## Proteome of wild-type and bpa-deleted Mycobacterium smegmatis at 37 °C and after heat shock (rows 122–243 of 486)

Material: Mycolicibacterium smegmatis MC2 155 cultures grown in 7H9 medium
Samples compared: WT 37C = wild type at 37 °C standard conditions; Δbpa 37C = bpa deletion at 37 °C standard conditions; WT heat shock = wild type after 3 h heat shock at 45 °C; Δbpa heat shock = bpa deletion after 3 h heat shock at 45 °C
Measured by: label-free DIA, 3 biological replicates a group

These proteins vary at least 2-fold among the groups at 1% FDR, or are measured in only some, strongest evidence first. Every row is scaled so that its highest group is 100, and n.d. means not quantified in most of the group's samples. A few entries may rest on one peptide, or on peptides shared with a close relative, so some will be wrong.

MSMEG_3748 (Thiamin pyrophosphokinase, catalytic domain protein) [A0QYQ8]: WT 37C = 29, Δbpa 37C = 29, WT heat shock = 100, Δbpa heat shock = 77; MSMEG_6644 (Malyl-CoA lyase) [A0R6R4]: WT 37C = 100, Δbpa 37C = 93, WT heat shock = 22, Δbpa heat shock = 23; MSMEG_3994 (Short chain dehydrogenase) [A0QZE2]: WT 37C = 100, Δbpa 37C = 93, WT heat shock = 23, Δbpa heat shock = 25; MSMEG_0291 (Dioxygenase, TauD/TfdA family protein) [A0QP68]: WT 37C = 100, Δbpa 37C = 79, WT heat shock = 24, Δbpa heat shock = 27; MSMEG_3233 (Cytochrome D ubiquinol oxidase subunit 1) [A0QXA8]: WT 37C = 20, Δbpa 37C = 13, WT heat shock = 100, Δbpa heat shock = 74; MSMEG_3580 (Antigen 85-C) [A0QY95]: WT 37C = 29, Δbpa 37C = 39, WT heat shock = 100, Δbpa heat shock = 68; MSMEG_6722 (ER-bound oxygenase mpaB/mpaB'/Rubber oxygenase catalytic domain-containing protein) [A0R6Z2]: WT 37C = 42, Δbpa 37C = 100, WT heat shock = 22, Δbpa heat shock = 44; MSMEG_1153 (FAD dependent oxidoreductase) [A0QRK9]: WT 37C = 100, Δbpa 37C = 96, WT heat shock = 13, Δbpa heat shock = 27; MSMEG_4034 (NAD dependent epimerase/dehydratase family protein) [A0QZI2]: WT 37C = 100, Δbpa 37C = 88, WT heat shock = 24, Δbpa heat shock = 38; MSMEG_2652 (Iron repressor protein) [A0QVQ1]: WT 37C = 100, Δbpa 37C = 86, WT heat shock = 29, Δbpa heat shock = 37; MSMEG_3694 (Feruloyl-CoA synthetase) [A0QYK8]: WT 37C = 100, Δbpa 37C = 84, WT heat shock = 27, Δbpa heat shock = 42; groEL1 (Chaperonin GroEL 1) [A0QSS4]: WT 37C = 38, Δbpa 37C = 35, WT heat shock = 82, Δbpa heat shock = 100; MSMEG_5248 (Acyl-[ACP] desaturase) [A0R2V6]: WT 37C = 42, Δbpa 37C = 39, WT heat shock = 100, Δbpa heat shock = 94; MSMEG_3944 (Two component transcriptional regulatory protein devr) [A0QZ95]: WT 37C = n.d., Δbpa 37C = 13, WT heat shock = 100, Δbpa heat shock = 74; bioF (8-amino-7-oxononanoate synthase) [A0QX65]: WT 37C = 100, Δbpa 37C = 75, WT heat shock = 19, Δbpa heat shock = 32; MSMEG_1982 (Acyl-CoA synthase) [A0QTV8]: WT 37C = 100, Δbpa 37C = 98, WT heat shock = 39, Δbpa heat shock = 32; MSMEG_4811 (Uncharacterized protein) [A0R1M9]: WT 37C = 100, Δbpa 37C = 87, WT heat shock = 38, Δbpa heat shock = 28; car (NAD dependent epimerase/dehydratase family protein) [A0QWI7]: WT 37C = 100, Δbpa 37C = 79, WT heat shock = 42, Δbpa heat shock = 25; MSMEG_4351 (Putative oxidoreductase YjgI) [A0R0D8]: WT 37C = 100, Δbpa 37C = 92, WT heat shock = 28, Δbpa heat shock = 55; MSMEG_1746 (6-hydroxy-D-nicotine oxidase) [A0QT80]: WT 37C = 100, Δbpa 37C = 69, WT heat shock = 29, Δbpa heat shock = 27; MSMEG_4336 (DUF3145 domain-containing protein) [A0R0C3]: WT 37C = 25, Δbpa 37C = 16, WT heat shock = 100, Δbpa heat shock = 45; MSMEG_3545 (Chitin-binding protein) [A0QY60]: WT 37C = 77, Δbpa 37C = 100, WT heat shock = 20, Δbpa heat shock = 30; MSMEG_5878 (Cutinase) [A0R4L6]: WT 37C = 27, Δbpa 37C = 40, WT heat shock = 77, Δbpa heat shock = 100.
MSMEG_1254 (DEAD/DEAH box helicase) [A0QRV7]: WT 37C = 93, Δbpa 37C = 100, WT heat shock = 27, Δbpa heat shock = 34; MSMEG_2799 (Phospho-2-dehydro-3-deoxyheptonate aldolase) [A0QW41]: WT 37C = 100, Δbpa 37C = 85, WT heat shock = 22, Δbpa heat shock = 31; MSMEG_6540 (Virulence factor Mce family protein) [A0R6G4]: WT 37C = 89, Δbpa 37C = 100, WT heat shock = 41, Δbpa heat shock = 28; MSMEG_2655 (LppU protein) [A0QVQ4]: WT 37C = 100, Δbpa 37C = 85, WT heat shock = 21, Δbpa heat shock = 21; grpE (Protein GrpE) [A0QQC9]: WT 37C = 48, Δbpa 37C = 35, WT heat shock = 97, Δbpa heat shock = 100; MSMEG_5002 (YhaN AAA domain-containing protein) [A0R266]: WT 37C = 51, Δbpa 37C = 40, WT heat shock = 100, Δbpa heat shock = 94; MSMEG_6253 (Fur family protein transcriptional regulator) [A0R5N4]: WT 37C = 30, Δbpa 37C = 28, WT heat shock = 100, Δbpa heat shock = 90; MSMEG_4689 (DUF732 domain-containing protein) [A0R1B2]: WT 37C = 55, Δbpa 37C = 100, WT heat shock = 8, Δbpa heat shock = n.d.; bfr (Bacterioferritin) [A0QY79]: WT 37C = 34, Δbpa 37C = 38, WT heat shock = 100, Δbpa heat shock = 46; MSMEG_2350 (Probable S-adenosylmethionine-dependent methyltransferase MSMEG_2350/MSMEI_2290) [A0QUV5]: WT 37C = 100, Δbpa 37C = 91, WT heat shock = 34, Δbpa heat shock = 42; MSMEG_0014 (Formyl transferase) [A0QNE7]: WT 37C = 100, Δbpa 37C = 72, WT heat shock = 35, Δbpa heat shock = 30; metE (5-methyltetrahydropteroyltriglutamate--homocysteine methyltransferase) [A0R6Q9]: WT 37C = 100, Δbpa 37C = 85, WT heat shock = 39, Δbpa heat shock = 32; MSMEG_0538 (Regulatory protein, MarR) [A0QPW1]: WT 37C = 34, Δbpa 37C = 28, WT heat shock = 100, Δbpa heat shock = 88; MSMEG_5363 (Uncharacterized protein) [A0R369]: WT 37C = 42, Δbpa 37C = 34, WT heat shock = 100, Δbpa heat shock = 95; MSMEG_5373 (Nitrilase 2) [A0R378]: WT 37C = 45, Δbpa 37C = 36, WT heat shock = 93, Δbpa heat shock = 100; rpmD (Large ribosomal subunit protein uL30) [A0QSG7]: WT 37C = 100, Δbpa 37C = 59, WT heat shock = 52, Δbpa heat shock = 17; MSMEG_2881 (Aldehyde dehydrogenase) [A0QWB3]: WT 37C = 100, Δbpa 37C = 94, WT heat shock = 18, Δbpa heat shock = 34; araB (Ribulokinase) [A0QT51]: WT 37C = 80, Δbpa 37C = 100, WT heat shock = 31, Δbpa heat shock = 35; MSMEG_0136 (Virulence factor Mce family protein, putative) [A0QNR4]: WT 37C = 100, Δbpa 37C = 87, WT heat shock = 29, Δbpa heat shock = 17; MSMEG_6240 (VWA containing CoxE-like protein) [A0R5M1]: WT 37C = 100, Δbpa 37C = 65, WT heat shock = 38, Δbpa heat shock = 24; bioB (Biotin synthase) [A0QX70]: WT 37C = 100, Δbpa 37C = 80, WT heat shock = 29, Δbpa heat shock = 38; MSMEG_4456 (Carboxymuconolactone decarboxylase family protein) [A0R0P1]: WT 37C = 89, Δbpa 37C = 100, WT heat shock = 34, Δbpa heat shock = 60; MSMEG_5569 (Clavaldehyde dehydrogenase) [A0R3R6]: WT 37C = 16, Δbpa 37C = 10, WT heat shock = 50, Δbpa heat shock = 100.
MSMEG_6089 (Cobalt transporter subunit (CbtA)) [A0R572]: WT 37C = 63, Δbpa 37C = 100, WT heat shock = 22, Δbpa heat shock = 44; MSMEG_3387 (Aldehyde dehydrogenase (NAD) family protein) [A0QXQ5]: WT 37C = 100, Δbpa 37C = 75, WT heat shock = n.d., Δbpa heat shock = 15; MSMEG_1885 (2Fe-2S iron-sulfur cluster binding domain protein) [A0QTL3]: WT 37C = 32, Δbpa 37C = 33, WT heat shock = 100, Δbpa heat shock = 98; MSMEG_0056 (ESX-1 secretion-associated protein) [A0QNI6]: WT 37C = 100, Δbpa 37C = 93, WT heat shock = 23, Δbpa heat shock = 18; MSMEG_0050 (Cell wall synthesis protein Wag31) [A0QNI0]: WT 37C = 100, Δbpa 37C = 98, WT heat shock = 36, Δbpa heat shock = 49; MSMEG_4599 (Uncharacterized protein) [A0R130]: WT 37C = 76, Δbpa 37C = 100, WT heat shock = 18, Δbpa heat shock = 24; MSMEG_3376 (Beta-lactamase) [A0QXP4]: WT 37C = 32, Δbpa 37C = 35, WT heat shock = 82, Δbpa heat shock = 100; MSMEG_5022 (Flavin-containing monooxygenase FMO) [A0R285]: WT 37C = 64, Δbpa 37C = 100, WT heat shock = 39, Δbpa heat shock = 26; eccD3 (ESX-3 secretion system protein EccD3) [A0QQ46]: WT 37C = 91, Δbpa 37C = 100, WT heat shock = 22, Δbpa heat shock = 21; MSMEG_0022 (L-ornithine 5-monooxygenase) [A0QNF4]: WT 37C = 100, Δbpa 37C = 94, WT heat shock = 31, Δbpa heat shock = 21; MSMEG_2475 (Putative oxidoreductase YdbC) [A0QV76]: WT 37C = 100, Δbpa 37C = 62, WT heat shock = 65, Δbpa heat shock = 39; MSMEG_1194 (Uncharacterized protein) [A0QRP8]: WT 37C = 93, Δbpa 37C = 100, WT heat shock = 22, Δbpa heat shock = 21; MSMEG_4183 (Phosphoglycolate phosphatase, chromosomal) [A0QZX4]: WT 37C = 100, Δbpa 37C = 86, WT heat shock = 36, Δbpa heat shock = 53; MSMEG_3903 (Low molecular weight antigen MTB12) [A0QZ55]: WT 37C = 100, Δbpa 37C = 89, WT heat shock = 36, Δbpa heat shock = 45; MSMEG_1429 (Cytochrome P450-terp) [A0QSC5]: WT 37C = 100, Δbpa 37C = 79, WT heat shock = 43, Δbpa heat shock = 33; recO (DNA repair protein RecO) [A0R0S5]: WT 37C = 41, Δbpa 37C = 31, WT heat shock = 61, Δbpa heat shock = 100; MSMEG_3187 (Putative acyltransferase domain protein) [A0QX63]: WT 37C = 100, Δbpa 37C = 90, WT heat shock = 30, Δbpa heat shock = 36; MSMEG_2481 (DUF3500 domain-containing protein) [A0QV82]: WT 37C = 97, Δbpa 37C = 100, WT heat shock = 16, Δbpa heat shock = 38; MSMEG_5468 (Transmembrane protein) [A0R3G8]: WT 37C = 33, Δbpa 37C = 33, WT heat shock = 100, Δbpa heat shock = 70; MSMEG_4975 (Flavin-nucleotide-binding protein) [A0R238]: WT 37C = 97, Δbpa 37C = 100, WT heat shock = 38, Δbpa heat shock = 54; MSMEG_3436 (UDP-N-acetylglucosamine kinase) [A0QXV2]: WT 37C = 35, Δbpa 37C = 27, WT heat shock = 55, Δbpa heat shock = 100; MSMEG_1390 (Enoyl-CoA hydratase) [A0QS88]: WT 37C = 31, Δbpa 37C = 31, WT heat shock = 46, Δbpa heat shock = 100; MSMEG_3961 (Transcriptional regulator) [A0QZB2]: WT 37C = 85, Δbpa 37C = 100, WT heat shock = n.d., Δbpa heat shock = 18.
MSMEG_3766 (Uncharacterized protein) [A0QYS2]: WT 37C = 100, Δbpa 37C = 91, WT heat shock = 56, Δbpa heat shock = 42; hrcA (Heat-inducible transcription repressor HrcA) [A0R0T9]: WT 37C = 41, Δbpa 37C = 45, WT heat shock = 88, Δbpa heat shock = 100; MSMEG_0155 (Transcriptional regulator) [A0QNT3]: WT 37C = 100, Δbpa 37C = 82, WT heat shock = 43, Δbpa heat shock = 30; MSMEG_0987 (Transmembrane protein) [A0QR51]: WT 37C = 30, Δbpa 37C = 55, WT heat shock = 100, Δbpa heat shock = 83; MSMEG_4256 (NLP/P60 family protein) [A0R045]: WT 37C = 100, Δbpa 37C = 92, WT heat shock = 28, Δbpa heat shock = 45; MSMEG_0077 (ESX-1 secretion-associated protein) [A0QNK5]: WT 37C = 100, Δbpa 37C = 96, WT heat shock = 33, Δbpa heat shock = 48; MSMEG_3660 (Nitroreductase family deazaflavin-dependent oxidoreductase) [A0QYH5]: WT 37C = 88, Δbpa 37C = 100, WT heat shock = 31, Δbpa heat shock = 51; MSMEG_3449 (DNA-binding protein) [A0QXW5]: WT 37C = 72, Δbpa 37C = 100, WT heat shock = 31, Δbpa heat shock = 36; MSMEG_3812 (Acyl-CoA thioesterase) [A0QYW7]: WT 37C = 84, Δbpa 37C = 100, WT heat shock = 30, Δbpa heat shock = 37; ftsW (Cell division protein FtsW) [A0R017]: WT 37C = 25, Δbpa 37C = 36, WT heat shock = 75, Δbpa heat shock = 100; MSMEG_4738 (Uncharacterized protein) [A0R1F9]: WT 37C = 85, Δbpa 37C = 100, WT heat shock = 32, Δbpa heat shock = 42; MSMEG_4686 (Putative oxidoreductase YdbC) [A0R1A8]: WT 37C = 100, Δbpa 37C = 95, WT heat shock = 28, Δbpa heat shock = 53; MSMEG_1872 (WXG100 family type VII secretion target) [A0QTK0]: WT 37C = 78, Δbpa 37C = 100, WT heat shock = 26, Δbpa heat shock = 39; htpX (Protease HtpX homolog) [A0QRJ0]: WT 37C = 42, Δbpa 37C = 44, WT heat shock = 100, Δbpa heat shock = 88; MSMEG_1204 (3-oxoacyl-[acyl-carrier-protein] synthase 2) [A0QRQ7]: WT 37C = 33, Δbpa 37C = 38, WT heat shock = 90, Δbpa heat shock = 100; MSMEG_3940 (Universal stress protein family protein) [A0QZ91]: WT 37C = 29, Δbpa 37C = 37, WT heat shock = 100, Δbpa heat shock = 73; mscL (Large-conductance mechanosensitive channel) [A0R3I2]: WT 37C = 37, Δbpa 37C = 36, WT heat shock = 100, Δbpa heat shock = 96; MSMEG_0443 (Hydrolase, carbon-nitrogen family protein) [A0QPL8]: WT 37C = 100, Δbpa 37C = 63, WT heat shock = 65, Δbpa heat shock = 40; MSMEG_1997 (N-acyl-D-glutamate amidohydrolase) [A0QTX3]: WT 37C = 15, Δbpa 37C = 18, WT heat shock = 16, Δbpa heat shock = 100; MSMEG_0219 (RNA polymerase sigma factor) [A0QNZ6]: WT 37C = 100, Δbpa 37C = 96, WT heat shock = 42, Δbpa heat shock = 44; eccE3 (ESX-3 secretion system protein EccE3) [A0QQ48]: WT 37C = 100, Δbpa 37C = 71, WT heat shock = 52, Δbpa heat shock = 32; MSMEG_5969 (Spore protein YkvP/CgeB glycosyl transferase-like domain-containing protein) [A0R4V7]: WT 37C = 98, Δbpa 37C = 100, WT heat shock = 18, Δbpa heat shock = 42; senX3 (Sensor-like histidine kinase SenX3) [A0QR01]: WT 37C = 27, Δbpa 37C = 45, WT heat shock = 100, Δbpa heat shock = 92.
MSMEG_2202 (Dimethylaniline monooxygenase) [A0QUG8]: WT 37C = 100, Δbpa 37C = 95, WT heat shock = 30, Δbpa heat shock = 16; MSMEG_4685 (Oxidoreductase) [A0R1A9]: WT 37C = 100, Δbpa 37C = 91, WT heat shock = 45, Δbpa heat shock = 46; MSMEG_6674 (Transcriptional regulator, LysR family protein) [A0R6U4]: WT 37C = 24, Δbpa 37C = 28, WT heat shock = 74, Δbpa heat shock = 100; MSMEG_5775 (LytR/CpsA/Psr family protein) [A0R4B6]: WT 37C = 95, Δbpa 37C = 100, WT heat shock = 19, Δbpa heat shock = 17; MSMEG_1155 (Carnitinyl-CoA dehydratase) [A0QRL1]: WT 37C = 92, Δbpa 37C = 100, WT heat shock = 33, Δbpa heat shock = 41; MSMEG_3137 (Oxidoreductase) [A0QX14]: WT 37C = 100, Δbpa 37C = 77, WT heat shock = 36, Δbpa heat shock = 50; MSMEG_5021 (Alcohol dehydrogenase, zinc-containing) [A0R284]: WT 37C = 52, Δbpa 37C = 100, WT heat shock = 32, Δbpa heat shock = 58; MSMEG_6137 (Non-ribosomal peptide synthetase) [A0R5C0]: WT 37C = 33, Δbpa 37C = 38, WT heat shock = 100, Δbpa heat shock = 77; MSMEG_4728 (Condensation domain protein) [A0R1E9]: WT 37C = 100, Δbpa 37C = 95, WT heat shock = n.d., Δbpa heat shock = 19; MSMEG_5216 (Glyoxalase family protein) [A0R2S4]: WT 37C = 100, Δbpa 37C = 98, WT heat shock = 31, Δbpa heat shock = 66; MSMEG_2858 (Virulence factor mce family protein) [A0QW90]: WT 37C = 42, Δbpa 37C = 35, WT heat shock = 79, Δbpa heat shock = 100; MSMEG_3280 (Polyamine-binding lipoprotein) [A0QXF3]: WT 37C = 75, Δbpa 37C = 39, WT heat shock = 100, Δbpa heat shock = 45; MSMEG_0582 (Succinic semialdehyde dehydrogenase) [A0QQ05]: WT 37C = 100, Δbpa 37C = 39, WT heat shock = 95, Δbpa heat shock = 43; MSMEG_6750 (EvbL) [A0R720]: WT 37C = 100, Δbpa 37C = 94, WT heat shock = 39, Δbpa heat shock = 58; MSMEG_5505 (DUF1707 domain-containing protein) [A0R3K5]: WT 37C = 39, Δbpa 37C = 68, WT heat shock = 72, Δbpa heat shock = 100; gcl (Glyoxylate carboligase) [A0R3H6]: WT 37C = 18, Δbpa 37C = 20, WT heat shock = 36, Δbpa heat shock = 100; MSMEG_5048 (EcsC protein family protein) [A0R2B0]: WT 37C = 43, Δbpa 37C = 55, WT heat shock = 100, Δbpa heat shock = 90; MSMEG_1389 (PaaX domain-containing protein, C-domain protein) [A0QS87]: WT 37C = 27, Δbpa 37C = 33, WT heat shock = 46, Δbpa heat shock = 100; MSMEG_4773 (Amidohydrolase family protein) [A0R1J2]: WT 37C = 100, Δbpa 37C = 91, WT heat shock = 30, Δbpa heat shock = 79; MSMEG_0078 (ESX-1 secretion-associated protein EspA/EspE-like domain-containing protein) [A0QNK6]: WT 37C = 84, Δbpa 37C = 100, WT heat shock = 45, Δbpa heat shock = 64; MSMEG_5712 (LysR-family protein transcriptional regulator) [A0R458]: WT 37C = 74, Δbpa 37C = 100, WT heat shock = 30, Δbpa heat shock = 49; MSMEG_3542 (Uncharacterized protein) [A0QY56]: WT 37C = 26, Δbpa 37C = 25, WT heat shock = 100, Δbpa heat shock = 70; MSMEG_1291 (Putative oxidoreductase) [A0QRZ3]: WT 37C = 83, Δbpa 37C = 100, WT heat shock = 37, Δbpa heat shock = 39.
MSMEG_0195 (Steroid monooxygenase) [A0QNX3]: WT 37C = 27, Δbpa 37C = 23, WT heat shock = 100, Δbpa heat shock = 71; MSMEG_5375 (GntR-family protein transcriptional regulator) [A0R380]: WT 37C = 40, Δbpa 37C = 37, WT heat shock = 100, Δbpa heat shock = 69; MSMEG_0703 (Mycothiol-dependent maleylpyruvate isomerase metal-binding domain-containing protein) [A0QQC2]: WT 37C = 47, Δbpa 37C = 58, WT heat shock = 100, Δbpa heat shock = 99; MSMEG_4174 (Transcriptional regulator, IclR family protein) [A0QZW6]: WT 37C = 95, Δbpa 37C = 100, WT heat shock = 30, Δbpa heat shock = 39; MSMEG_2416 (Cell division initiation protein) [A0QV18]: WT 37C = 44, Δbpa 37C = 40, WT heat shock = 100, Δbpa heat shock = 73; MSMEG_1355 (Transcriptional regulator, TetR family protein) [A0QS53]: WT 37C = 100, Δbpa 37C = 87, WT heat shock = 32, Δbpa heat shock = 43; MSMEG_4553 (GAF domain, putative) [A0R0Y6]: WT 37C = 100, Δbpa 37C = 94, WT heat shock = 48, Δbpa heat shock = 50.